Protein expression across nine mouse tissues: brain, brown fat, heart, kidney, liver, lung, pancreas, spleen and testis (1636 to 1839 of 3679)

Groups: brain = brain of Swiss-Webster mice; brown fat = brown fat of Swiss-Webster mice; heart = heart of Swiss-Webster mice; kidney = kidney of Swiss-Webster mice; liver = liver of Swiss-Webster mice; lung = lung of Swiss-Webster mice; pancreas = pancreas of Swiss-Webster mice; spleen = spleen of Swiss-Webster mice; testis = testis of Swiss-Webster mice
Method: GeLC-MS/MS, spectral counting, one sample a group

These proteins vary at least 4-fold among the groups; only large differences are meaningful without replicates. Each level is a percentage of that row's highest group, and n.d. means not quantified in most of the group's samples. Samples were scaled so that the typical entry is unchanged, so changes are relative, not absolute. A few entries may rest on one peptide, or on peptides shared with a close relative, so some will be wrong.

| symbol | name | brain | brown fat | heart | kidney | liver | lung | pancreas | spleen | testis |
| --- | --- | --- | --- | --- | --- | --- | --- | --- | --- | --- |
| Prepl | Prolyl endopeptidase-like | 100 | n.d. | 7 | n.d. | n.d. | n.d. | n.d. | n.d. | 26 |
| Tbc1d4 | TBC1 domain family member 4 | 5 | 65 | 100 | n.d. | n.d. | 14 | 59 | 2 | 22 |
| Slc27a1 | Long-chain fatty acid transport protein 1 | 19 | 91 | 100 | 7 | n.d. | 5 | 8 | n.d. | 43 |
| Ociad1 | OCIA domain-containing protein 1 | 54 | 73 | 100 | 72 | 51 | 21 | 31 | 37 | 45 |
| Herc4 | Probable E3 ubiquitin-protein ligase HERC4 | 22 | 13 | 100 | 30 | 70 | 38 | 8 | 63 | 89 |
| Akap1 | A-kinase anchor protein 1, mitochondrial | 3 | 99 | 100 | n.d. | 56 | 2 | 12 | n.d. | 2 |
| Auh | Methylglutaconyl-CoA hydratase, mitochondrial | 62 | 73 | 100 | 50 | 42 | 19 | 20 | 2 | 2 |
| Inadl | InaD-like protein | 11 | n.d. | n.d. | 25 | 3 | 100 | 8 | n.d. | 2 |
| Vat1 | Synaptic vesicle membrane protein VAT-1 homolog | 65 | 39 | 28 | 32 | 17 | 100 | 75 | 48 | 70 |
| Arap1 | Arf-GAP with Rho-GAP domain, ANK repeat and PH domain-containing protein 1 | 8 | 65 | n.d. | n.d. | 6 | 100 | 4 | 85 | 10 |
| Eif2c2 | Protein argonaute-2 | 5 | 30 | 10 | 5 | 6 | 74 | 24 | 100 | n.d. |
| Ddx58 | Probable ATP-dependent RNA helicase DDX58 | n.d. | 78 | 66 | 25 | 96 | 79 | 12 | 100 | 2 |
| Arhgap25 | Rho GTPase-activating protein 25 | n.d. | n.d. | n.d. | n.d. | n.d. | 7 | n.d. | 100 | n.d. |
| Hnrnpc | Heterogeneous nuclear ribonucleoproteins C1/C2 | n.d. | 13 | n.d. | 32 | 14 | 38 | 71 | 100 | 7 |
| Rpa1 | Replication protein A 70 kDa DNA-binding subunit | n.d. | n.d. | 3 | n.d. | 3 | 10 | n.d. | 100 | 51 |
| Pik3r4 | Phosphoinositide 3-kinase regulatory subunit 4 | 90 | 35 | 38 | 25 | 28 | 79 | 59 | 100 | 60 |
| Aadacl1 | Arylacetamide deacetylase-like 1 | 52 | 17 | 66 | 100 | 14 | 43 | 28 | 22 | 10 |
| Cda | Cytidine deaminase | 3 | n.d. | n.d. | 100 | 14 | n.d. | n.d. | n.d. | n.d. |
| Pter | N-acetyltaurine hydrolase | n.d. | 4 | 14 | 100 | 74 | 5 | 16 | n.d. | n.d. |
| Dcxr | L-xylulose reductase | 5 | 13 | 3 | 100 | 85 | 60 | 20 | 24 | 2 |
| Gpam | Glycerol-3-phosphate acyltransferase 1, mitochondrial | n.d. | 100 | 24 | 3 | 60 | 7 | n.d. | n.d. | 14 |
| Ptcd3 | Small ribosomal subunit protein mS39 | 14 | 100 | 52 | 50 | 23 | 7 | 8 | 9 | 14 |
| Cd163 | Scavenger receptor cysteine-rich type 1 protein M130 | n.d. | 100 | 49 | n.d. | 6 | 7 | 63 | 20 | n.d. |
| Tbrg4 | FAST kinase domain-containing protein 4 | 19 | 100 | 80 | 20 | 17 | 5 | n.d. | 11 | 24 |
| Dcn | Decorin | n.d. | 100 | 28 | n.d. | n.d. | n.d. | 32 | n.d. | 2 |
| Abcb4 | Phosphatidylcholine translocator ABCB4 | n.d. | n.d. | 7 | n.d. | 100 | 7 | n.d. | 7 | 7 |
| Arl3 | ADP-ribosylation factor-like protein 3 | 47 | 31 | 18 | 46 | 17 | 41 | 60 | 20 | 100 |
| Ruvbl2 | RuvB-like 2 | 22 | 18 | 14 | 20 | 6 | 24 | 20 | 84 | 100 |
| Uba3 | NEDD8-activating enzyme E1 catalytic subunit | 33 | 35 | 35 | 15 | 3 | 34 | 20 | 40 | 100 |
| Ppp2r4 | Serine/threonine-protein phosphatase 2A regulatory subunit B' | 72 | 48 | 49 | 46 | 17 | 48 | 68 | 75 | 100 |
| Cnpy2 | Protein canopy homolog 2 | 28 | 18 | 18 | 33 | 60 | 44 | 100 | 38 | 29 |
| Alg2 | Alpha-1,3/1,6-mannosyltransferase ALG2 | 89 | 4 | n.d. | 5 | 20 | 5 | 100 | 22 | 49 |
| Tbl2 | Transducin beta-like protein 2 | n.d. | 4 | 4 | 13 | 23 | 15 | 100 | 20 | 71 |
| Eif2b4 | Translation initiation factor eIF2B subunit delta | 14 | 22 | 11 | 10 | 17 | 19 | 100 | 27 | 44 |
| Gm9846 | 40S ribosomal protein S27 | 19 | 31 | 21 | 25 | 23 | 29 | 100 | 49 | 22 |
| Nudt2 | Bis(5'-nucleosyl)-tetraphosphatase [asymmetrical] | 100 | 49 | 39 | 38 | 43 | 24 | 48 | 9 | 32 |
| Scamp1 | Secretory carrier-associated membrane protein 1 | 100 | 4 | 11 | 20 | 26 | 24 | 16 | 9 | 32 |
| Ptpra | Receptor-type tyrosine-protein phosphatase alpha | 100 | 22 | 14 | 10 | n.d. | 56 | 12 | 20 | n.d. |
| Tnpo2 | Transportin-2 | 100 | 66 | 28 | 31 | 38 | 49 | 12 | 58 | 79 |
| Gna11 | Guanine nucleotide-binding protein subunit alpha-11 | 100 | 49 | 21 | 54 | 35 | 93 | 28 | 22 | 17 |
| Srr | Serine racemase | 100 | n.d. | n.d. | 18 | 23 | 17 | n.d. | 2 | n.d. |
| Rabgap1 | Rab GTPase-activating protein 1 | 100 | 49 | 25 | 51 | 26 | 97 | 56 | 36 | 66 |
| Vamp2 | Vesicle-associated membrane protein 2 | 100 | 18 | 4 | 8 | 9 | 12 | n.d. | n.d. | 10 |
| Map2k1 | Dual specificity mitogen-activated protein kinase kinase 1 | 100 | 18 | 21 | 15 | 17 | 22 | 28 | 55 | 7 |
| Scrn1 | Secernin-1 | 100 | n.d. | n.d. | n.d. | n.d. | 12 | n.d. | n.d. | 37 |
| Gnpda1 | Glucosamine-6-phosphate deaminase 1 | 100 | 22 | 32 | 92 | 29 | 29 | 20 | 55 | 84 |
| 5830443L24Rik | guanylate binding protein 8 | n.d. | 4 | 4 | 3 | 35 | 7 | n.d. | 100 | n.d. |
| Tap1 | Antigen peptide transporter 1 | n.d. | 4 | 7 | 3 | 26 | 54 | n.d. | 100 | 2 |
| Csk | Tyrosine-protein kinase CSK | n.d. | n.d. | n.d. | 8 | 3 | 17 | n.d. | 100 | 7 |
| Pdlim1 | PDZ and LIM domain protein 1 | n.d. | 13 | 89 | 8 | 49 | 100 | 88 | 76 | 10 |
| Hspa12b | Heat shock 70 kDa protein 12B | 45 | 44 | 21 | 20 | n.d. | 100 | 4 | 4 | 5 |
| Llgl2 | LLGL scribble cell polarity complex component 2 | n.d. | n.d. | n.d. | 18 | 3 | 100 | 8 | n.d. | n.d. |
| Cml3 | camello-like 3 isoform 1 | n.d. | n.d. | n.d. | 100 | 9 | 5 | n.d. | n.d. | n.d. |
| Acp6 | Lysophosphatidic acid phosphatase type 6 | 8 | 40 | 57 | 100 | 26 | 15 | 36 | 27 | 25 |
| Amacr | Alpha-methylacyl-CoA racemase | 6 | 31 | 32 | 100 | 93 | n.d. | 4 | n.d. | 17 |
| Atp5l | Putative uncharacterized protein | 56 | 40 | 100 | 57 | 52 | 22 | 53 | 9 | 40 |
| Ckap4 | Cytoskeleton-associated protein 4 | 6 | 54 | 100 | 28 | 6 | 91 | 57 | 58 | 55 |
| Ptgr2 | Prostaglandin reductase 2 | 25 | 98 | 100 | 51 | 20 | 49 | 36 | 27 | 32 |
| Abcc1 | Multidrug resistance-associated protein 1 | n.d. | 49 | 100 | 33 | n.d. | 7 | 8 | 16 | 2 |
| Abcb7 | Iron-sulfur clusters transporter ABCB7, mitochondrial | 53 | 18 | 100 | 44 | 49 | 2 | 12 | 29 | 5 |
| Pacsin2 | Protein kinase C and casein kinase substrate in neurons protein 2 | 34 | 40 | 100 | 98 | 26 | 66 | 53 | 69 | 10 |
| Cisd1 | CDGSH iron-sulfur domain-containing protein 1 | 53 | 71 | 100 | 82 | 55 | 17 | 32 | 4 | 52 |
| Clu | Clusterin | 62 | 18 | 32 | 16 | 18 | 42 | 98 | 18 | 100 |
| Hnrpll | Heterogeneous nuclear ribonucleoprotein L-like | 51 | 5 | 7 | 36 | 18 | 50 | 8 | 29 | 100 |
| Gpx4 | Phospholipid hydroperoxide glutathione peroxidase GPX4 | 73 | 86 | 47 | 86 | 67 | 45 | 24 | 45 | 100 |
| Gstp1 | Glutathione S-transferase P 1 | 57 | 18 | 40 | 34 | 100 | 42 | 78 | 36 | 25 |
| Bcap31 | B-cell receptor-associated protein 31 | 37 | 41 | 97 | 96 | 100 | 82 | 41 | 27 | 18 |
| Pcbd1 | Pterin-4-alpha-carbinolamine dehydratase | 11 | n.d. | n.d. | 91 | 100 | 7 | 70 | n.d. | n.d. |
| Tmem205 | Transmembrane protein 205 | n.d. | 63 | 7 | 16 | 100 | 15 | 20 | 7 | 33 |
| Car1 | Carbonic anhydrase 1 | 23 | 73 | 69 | 16 | 38 | 85 | 8 | 100 | 5 |
| Stk10 | Serine/threonine-protein kinase 10 | 6 | 14 | 44 | 3 | 3 | 37 | 12 | 100 | 28 |
| Ifi30 | Gamma-interferon-inducible lysosomal thiol reductase | n.d. | 5 | n.d. | 10 | 12 | 37 | 8 | 100 | 3 |
| Kif4 | Chromosome-associated kinesin KIF4 | n.d. | n.d. | n.d. | n.d. | n.d. | 2 | n.d. | 100 | 5 |
| Ube1l | Ubiquitin-activating enzyme E1-like | n.d. | 18 | 91 | 3 | 50 | 70 | n.d. | 100 | n.d. |
| Kif15 | Kinesin-like protein KIF15 | n.d. | 5 | n.d. | n.d. | n.d. | n.d. | n.d. | 100 | 58 |
| Fech | Ferrochelatase, mitochondrial | 46 | 32 | 58 | 37 | 68 | 5 | 21 | 100 | 25 |
| LOC100048123 | RAC-beta serine/threonine-protein kinase | 23 | 100 | 22 | 3 | 6 | 20 | 16 | 23 | 15 |
| Nefh | Neurofilament heavy polypeptide | 37 | 100 | 15 | 18 | 33 | 20 | 8 | 14 | 13 |
| Mepce | 7SK snRNA methylphosphate capping enzyme | 23 | 100 | 62 | 50 | 33 | 7 | 12 | 9 | 15 |
| Dnajc11 | DnaJ homolog subfamily C member 11 | n.d. | 100 | 18 | 8 | 21 | 2 | 8 | 16 | 30 |
| Txnrd2 | Thioredoxin reductase 2, mitochondrial | 17 | 100 | 55 | 24 | 30 | 7 | 12 | 32 | 15 |
| Steap4 | Metalloreductase STEAP4 | n.d. | 100 | 15 | n.d. | 30 | 2 | n.d. | n.d. | n.d. |
| Myl1 | Myosin light chain 1/3, skeletal muscle isoform | n.d. | 100 | 4 | n.d. | n.d. | 10 | n.d. | n.d. | n.d. |
| Jak1 | Tyrosine-protein kinase JAK1 | 9 | 27 | 18 | 10 | 24 | 100 | 12 | 71 | 5 |
| Anxa11 | Annexin A11 | 20 | 23 | 44 | 81 | 15 | 100 | 25 | 48 | 38 |
| Plvap | Plasmalemma vesicle-associated protein | n.d. | n.d. | 4 | 37 | 3 | 100 | n.d. | 16 | n.d. |
| Ptgis | Prostacyclin synthase | n.d. | n.d. | 15 | 3 | n.d. | 100 | 4 | n.d. | 30 |
| Diras2 | GTP-binding protein Di-Ras2 | 100 | n.d. | n.d. | 3 | n.d. | n.d. | 4 | n.d. | n.d. |
| Trim3 | Tripartite motif-containing protein 3 | 100 | n.d. | n.d. | n.d. | n.d. | 20 | n.d. | n.d. | n.d. |
| Sez6l2 | Seizure 6-like protein 2 | 100 | n.d. | 4 | n.d. | n.d. | n.d. | n.d. | n.d. | n.d. |
| Pde1b | Dual specificity calcium/calmodulin-dependent 3',5'-cyclic nucleotide phosphodiesterase 1B | 100 | n.d. | 4 | n.d. | 3 | n.d. | n.d. | n.d. | 8 |
| Mapk8ip3 | C-Jun-amino-terminal kinase-interacting protein 3 | 100 | 23 | 95 | 8 | 3 | 28 | 12 | 5 | 25 |
| Srgap2 | SLIT-ROBO Rho GTPase-activating protein 2 | 100 | n.d. | 15 | n.d. | n.d. | 38 | 4 | 5 | 18 |
| Slc5a8 | Sodium-coupled monocarboxylate transporter 1 | n.d. | n.d. | n.d. | 100 | 3 | n.d. | n.d. | n.d. | n.d. |
| Bat2d | BAT2 domain containing 1 | 49 | 23 | 51 | 3 | 18 | 86 | 100 | 37 | 82 |
| Enpp1 | Ectonucleotide pyrophosphatase/phosphodiesterase family member 1 | n.d. | n.d. | 4 | 26 | 90 | n.d. | 100 | 12 | 3 |
| Xpot | Exportin-T | 17 | 14 | n.d. | 24 | 30 | 33 | 100 | 48 | 71 |
| Aimp2 | Aminoacyl tRNA synthase complex-interacting multifunctional protein 2 | 55 | 18 | 66 | 69 | 57 | 40 | 100 | 62 | 54 |
| Brwd2 | Bromodomain and WD repeat-containing protein 2 | 37 | 46 | n.d. | 29 | 45 | 71 | 100 | 14 | 61 |
| Gigyf2 | GRB10-interacting GYF protein 2 | 3 | 5 | n.d. | 5 | 9 | 13 | 100 | 39 | 23 |
| Pycr2 | Pyrroline-5-carboxylate reductase 2 | 61 | 5 | 15 | 11 | n.d. | 15 | 100 | 37 | 5 |
| Myo7a | Unconventional myosin-VIIa | n.d. | n.d. | n.d. | 27 | 3 | n.d. | n.d. | 5 | 100 |
| Eif4a2 | Eukaryotic initiation factor 4A-II | 78 | 60 | 33 | 72 | 24 | 46 | 96 | 32 | 100 |
| Nae1 | NEDD8-activating enzyme E1 regulatory subunit | 78 | 42 | 37 | 21 | 12 | 30 | 13 | 30 | 100 |
| Nup93 | Nuclear pore complex protein Nup93 | 3 | n.d. | 33 | 16 | 9 | 20 | 17 | 93 | 100 |
| Rnls | Renalase | n.d. | 14 | 63 | 5 | n.d. | n.d. | n.d. | n.d. | 100 |
| Col15a1 | Collagen alpha-1(XV) chain | n.d. | 69 | 100 | 32 | n.d. | n.d. | 13 | n.d. | 3 |
| Myl2 | Myosin regulatory light chain 2, ventricular/cardiac muscle isoform | n.d. | 5 | 100 | n.d. | n.d. | n.d. | n.d. | n.d. | n.d. |
| Cdc2a | Cell division control protein 2 homolog | n.d. | n.d. | n.d. | 3 | 3 | 5 | 4 | 100 | 70 |
| Bin2 | Bridging integrator 2 | n.d. | n.d. | n.d. | n.d. | n.d. | n.d. | n.d. | 100 | 8 |
| Rod1 | Regulator of differentiation 1 | n.d. | 5 | n.d. | 3 | 3 | 31 | 17 | 100 | n.d. |
| Hnrnph2 | Heterogeneous nuclear ribonucleoprotein H2 | 41 | 32 | 26 | 88 | 18 | 69 | 93 | 100 | 36 |
| Mup3 | Major urinary protein 3 | n.d. | n.d. | 4 | 21 | 100 | n.d. | n.d. | n.d. | n.d. |
| Picalm | Phosphatidylinositol-binding clathrin assembly protein | 67 | 37 | 34 | 73 | 30 | 100 | 17 | 86 | 57 |
| Sncg | Gamma-synuclein | 100 | 66 | 15 | 22 | n.d. | 5 | n.d. | n.d. | n.d. |
| Rogdi | Protein rogdi homolog | 100 | n.d. | n.d. | 8 | n.d. | n.d. | n.d. | n.d. | n.d. |
| Wdr44 | WD repeat-containing protein 44 | 100 | 5 | 30 | n.d. | 6 | 62 | 47 | 26 | 5 |
| Nptn | Neuroplastin | 100 | 9 | 4 | 38 | 3 | 39 | n.d. | 5 | 18 |
| Csnk2a1 | Casein kinase II subunit alpha | 100 | 38 | 38 | 22 | 37 | 10 | 34 | 68 | 57 |
| Gda | Guanine deaminase | 100 | 28 | 26 | n.d. | 12 | 21 | 34 | 38 | 3 |
| Cdk5 | Cyclin-dependent kinase 5 | 100 | 23 | 8 | 16 | 15 | 18 | 4 | 9 | 34 |
| Plxnc1 | Plexin-C1 | 100 | n.d. | n.d. | n.d. | n.d. | 3 | n.d. | 12 | 5 |
| Odz2 | Teneurin-2 | 100 | 5 | n.d. | n.d. | n.d. | 3 | 4 | 2 | 5 |
| Eps8l2 | Epidermal growth factor receptor kinase substrate 8-like protein 2 | 32 | n.d. | n.d. | 100 | 46 | 85 | 9 | n.d. | n.d. |
| Cyp2j5 | Cytochrome P450 2J5 | n.d. | n.d. | n.d. | 100 | 58 | n.d. | n.d. | 2 | n.d. |
| Prmt5 | Protein arginine N-methyltransferase 5 | 71 | 24 | 19 | 46 | 12 | 31 | 47 | 62 | 100 |
| Tktl2 | Transketolase-like protein 2 | n.d. | n.d. | n.d. | n.d. | n.d. | n.d. | 4 | n.d. | 100 |
| Ppp1r7 | Protein phosphatase 1 regulatory subunit 7 | 65 | 28 | 42 | 41 | 19 | 60 | 47 | 57 | 100 |
| Ppp5c | Serine/threonine-protein phosphatase 5 | 71 | 57 | 30 | 30 | 25 | 29 | 13 | 36 | 100 |
| AU014645 | Nuclear cap-binding protein subunit 1 | 15 | 14 | n.d. | 16 | 3 | 23 | 9 | 83 | 100 |
| 1700052N19Rik | UPF0364 protein C6orf211 homolog | n.d. | 5 | n.d. | n.d. | n.d. | n.d. | n.d. | 24 | 100 |
| Aspscr1 | Tether containing UBX domain for GLUT4 | 27 | n.d. | 8 | 25 | 25 | 21 | 21 | 24 | 100 |
| Ap1m1 | AP-1 complex subunit mu-1 | 56 | 9 | 23 | 57 | 6 | 39 | 21 | 78 | 100 |
| Urod | Uroporphyrinogen decarboxylase | 18 | 57 | 30 | 22 | 81 | 42 | 34 | 100 | 26 |
| Mpp1 | 55 kDa erythrocyte membrane protein | 15 | 57 | 11 | 85 | 15 | 55 | n.d. | 100 | n.d. |
| Prmt1 | Protein arginine N-methyltransferase 1 | 83 | 19 | 42 | 36 | 19 | 60 | 78 | 100 | 92 |
| Gapdhs | Glyceraldehyde-3-phosphate dehydrogenase, testis-specific | 63 | 100 | 80 | 52 | 22 | 26 | 35 | 33 | 34 |
| Rhot2 | Mitochondrial Rho GTPase 2 | 15 | 100 | 53 | 69 | 19 | 24 | 17 | 33 | 16 |
| Pdk4 | [Pyruvate dehydrogenase (acetyl-transferring)] kinase isozyme 4, mitochondrial | n.d. | 100 | 38 | n.d. | n.d. | n.d. | n.d. | n.d. | 3 |
| Apoo | MICOS complex subunit Mic26 | 39 | 100 | 80 | 38 | 37 | 26 | 56 | 24 | 24 |
| Ndufb5 | NADH dehydrogenase [ubiquinone] 1 beta subcomplex subunit 5, mitochondrial | 42 | 100 | 99 | 55 | 43 | 16 | 39 | 14 | 34 |
| Podxl | Podocalyxin | 9 | 24 | 46 | 55 | 3 | 100 | 17 | 2 | n.d. |
| Arhgap1 | Rho GTPase-activating protein 1 | 60 | 38 | 23 | 72 | 3 | 100 | 87 | 91 | 64 |
| Abca6 | ATP-binding cassette sub-family A member 6 | 3 | 5 | 4 | 6 | 100 | 11 | n.d. | 2 | 3 |
| Prhoxnb | 2-oxo-4-hydroxy-4-carboxy-5-ureidoimidazoline decarboxylase | 6 | n.d. | 4 | 3 | 100 | 3 | n.d. | 2 | 3 |
| Tpd52 | Tumor protein D52 | 90 | 10 | 12 | 77 | 38 | 29 | 100 | 22 | 24 |
| Gm9385 | similar to ribosomal protein L24 | 9 | 34 | 8 | 33 | 34 | 24 | 100 | 43 | 24 |
| Eif2ak3 | Eukaryotic translation initiation factor 2-alpha kinase 3 | n.d. | n.d. | n.d. | n.d. | n.d. | 5 | 100 | n.d. | n.d. |
| Rpl10l | Large ribosomal subunit protein uL16-like | 15 | 29 | 19 | 28 | 31 | 16 | 100 | 48 | 21 |
| Arhgef10l | Rho guanine nucleotide exchange factor 10-like protein | 15 | n.d. | 61 | 3 | 22 | 3 | 100 | n.d. | n.d. |
| Cyp20a1 | Cytochrome P450 20A1 | 3 | n.d. | 12 | 22 | 44 | 29 | 100 | 14 | n.d. |
| Purb | Transcriptional regulator protein Pur-beta | 99 | 58 | 61 | 39 | 22 | 79 | 100 | 46 | 21 |
| Peci | Putative uncharacterized protein | 24 | 67 | 100 | 25 | 56 | 26 | 13 | 14 | 24 |
| Phkb | Phosphorylase b kinase regulatory subunit beta | 36 | 38 | 100 | 22 | 44 | 11 | n.d. | 5 | 5 |
| Atad1 | Outer mitochondrial transmembrane helix translocase | 18 | 34 | 100 | 30 | 28 | 19 | n.d. | 14 | 35 |
| Gfm2 | Ribosome-releasing factor 2, mitochondrial | 9 | 91 | 100 | 58 | 34 | 8 | 9 | 24 | 5 |
| Pank4 | 4'-phosphopantetheine phosphatase | 24 | 29 | 100 | 11 | 13 | 19 | 4 | 31 | 45 |
| Itga5 | Integrin alpha-5 | n.d. | 10 | 100 | 14 | 53 | 66 | 13 | 14 | n.d. |
| Enpp3 | Ectonucleotide pyrophosphatase/phosphodiesterase family member 3 | n.d. | 5 | 12 | 100 | 19 | 19 | n.d. | n.d. | 3 |
| Strn | Striatin | 100 | 19 | 27 | 3 | 9 | 61 | 13 | 63 | 40 |
| Ptprd | Receptor-type tyrosine-protein phosphatase delta | 100 | 5 | n.d. | 31 | 19 | 21 | n.d. | n.d. | n.d. |
| AW555464 | Protein KIAA0284 | 100 | n.d. | n.d. | n.d. | 3 | n.d. | 9 | n.d. | 5 |
| Add3 | Gamma-adducin | 100 | 14 | 19 | 22 | n.d. | 48 | n.d. | 44 | 35 |
| Pitpnm2 | Membrane-associated phosphatidylinositol transfer protein 2 | 100 | n.d. | n.d. | n.d. | n.d. | 37 | n.d. | 2 | n.d. |
| Ncald | Neurocalcin-delta | 100 | n.d. | n.d. | 3 | 3 | 29 | n.d. | n.d. | n.d. |
| Gripap1 | GRIP1-associated protein 1 | 100 | 34 | 23 | 33 | 25 | 35 | 26 | 34 | 8 |
| Stim1 | Stromal interaction molecule 1 | 27 | 78 | 4 | 6 | 38 | 29 | 40 | 39 | 100 |
| Ptplad1 | Protein tyrosine phosphatase-like protein PTPLAD1 | 95 | 5 | 12 | 22 | 92 | 67 | 62 | 22 | 100 |
| Ints1 | Integrator complex subunit 1 | 12 | n.d. | n.d. | 64 | 29 | 3 | 71 | 51 | 100 |
| Rasa3 | Ras GTPase-activating protein 3 | 3 | 5 | 4 | n.d. | 3 | 16 | n.d. | 100 | n.d. |
| LOC100044900 | SUMO-conjugating enzyme UBC9 | 46 | 19 | 23 | 28 | 63 | 62 | 26 | 100 | 87 |
| Parp14 | Protein mono-ADP-ribosyltransferase PARP14 | n.d. | 5 | 19 | 14 | 32 | 35 | 18 | 100 | n.d. |
| Hnrnpa0 | Heterogeneous nuclear ribonucleoprotein A0 | 21 | 15 | 31 | 48 | 22 | 72 | 49 | 100 | 38 |
| Cd22 | B-cell receptor CD22 | 3 | n.d. | n.d. | n.d. | n.d. | n.d. | n.d. | 100 | n.d. |
| Smc1a | Structural maintenance of chromosomes protein 1A | 6 | 34 | 12 | 36 | 32 | 40 | 66 | 100 | 3 |
| Gbp6 | Guanylate-binding protein 6 | 3 | 34 | 16 | 14 | 16 | 94 | n.d. | 100 | n.d. |
| Ddah2 | Putative hydrolase DDAH2 | 65 | 39 | 86 | 40 | 6 | 100 | 13 | 30 | 30 |
| Slc44a2 | Choline transporter-like protein 2 | 25 | 5 | 39 | 14 | n.d. | 100 | 4 | 52 | 30 |
| Colec12 | Collectin-12 | n.d. | 5 | 4 | 8 | n.d. | 100 | 4 | 2 | n.d. |
| Tjp2 | Tight junction protein 2 | n.d. | n.d. | 31 | 17 | 13 | 100 | 53 | 2 | 8 |
| Serpinb6b | Serine (Or cysteine) peptidase inhibitor, clade B, member 6b, isoform CRA_a | 3 | n.d. | 51 | 6 | 3 | 100 | n.d. | 47 | 3 |
| F2 | Prothrombin | n.d. | 64 | 83 | 23 | 83 | 100 | 4 | 39 | 14 |
| Chia | Acidic mammalian chitinase | n.d. | n.d. | n.d. | 8 | n.d. | 100 | n.d. | n.d. | n.d. |
| Ppm1f | Protein phosphatase 1F | 28 | 34 | 16 | 6 | 6 | 100 | 4 | 17 | 3 |
| Es22 | Liver carboxylesterase 22 | n.d. | 74 | 8 | 14 | 100 | 30 | 4 | n.d. | 3 |
| Decr2 | Peroxisomal 2,4-dienoyl-CoA reductase [(3E)-enoyl-CoA-producing] | n.d. | n.d. | n.d. | 14 | 100 | n.d. | n.d. | n.d. | n.d. |
| Nsdhl | Sterol-4-alpha-carboxylate 3-dehydrogenase, decarboxylating | 40 | 20 | n.d. | 77 | 100 | 35 | 27 | 22 | 52 |
| Cyp2d9 | Cytochrome P450 2D9 | 3 | 5 | 4 | 6 | 100 | 3 | 4 | 2 | 5 |
| Cyp1a2 | Cytochrome P450 1A2 | n.d. | n.d. | n.d. | n.d. | 100 | 3 | n.d. | n.d. | n.d. |
| 1810022C23Rik | MCG120270, isoform CRA_a | 6 | 25 | 36 | 100 | 26 | 8 | n.d. | 5 | 14 |
| Acmsd | 2-amino-3-carboxymuconate-6-semialdehyde decarboxylase | n.d. | n.d. | n.d. | 100 | 6 | n.d. | n.d. | n.d. | n.d. |
| Snx1 | Sorting nexin-1 | 37 | 10 | 32 | 100 | 6 | 57 | 4 | 50 | 47 |
| Cul2 | Cullin-2 | 100 | 40 | 48 | 29 | 78 | 27 | 9 | 60 | 69 |
| 1110014N23Rik | Protein fat-free homolog | 100 | 5 | 8 | 34 | 3 | 16 | 23 | 20 | 22 |
| Mobkl3 | Mps one binder kinase activator-like 3 | 100 | 15 | 16 | 32 | 19 | 44 | 32 | 25 | 25 |
| Efhd2 | EF-hand domain-containing protein D2 | 100 | 30 | 36 | 23 | 58 | 52 | 36 | 42 | 64 |
| Als2 | Alsin | 100 | n.d. | n.d. | 26 | 32 | 11 | 5 | 2 | 30 |
| Vcan | Versican core protein | 100 | 5 | 12 | 6 | n.d. | n.d. | n.d. | n.d. | n.d. |
| Stxbp5 | Syntaxin-binding protein 5 | 100 | 5 | 4 | n.d. | 10 | n.d. | 23 | 7 | 6 |
| Rabep1 | Rab GTPase-binding effector protein 1 | 100 | 35 | 32 | 6 | 45 | 22 | n.d. | 15 | 33 |
| Gad1 | Glutamate decarboxylase 1 | 100 | n.d. | n.d. | n.d. | 3 | n.d. | n.d. | n.d. | n.d. |
| Mgea5 | Bifunctional protein NCOAT | 100 | n.d. | 56 | 20 | 19 | 33 | 27 | 25 | 42 |
| Ccdc88a | Girdin | 100 | n.d. | 4 | 11 | 6 | 3 | n.d. | 25 | 89 |
| Dlg3 | Disks large homolog 3 | 100 | n.d. | n.d. | 3 | n.d. | n.d. | n.d. | n.d. | 3 |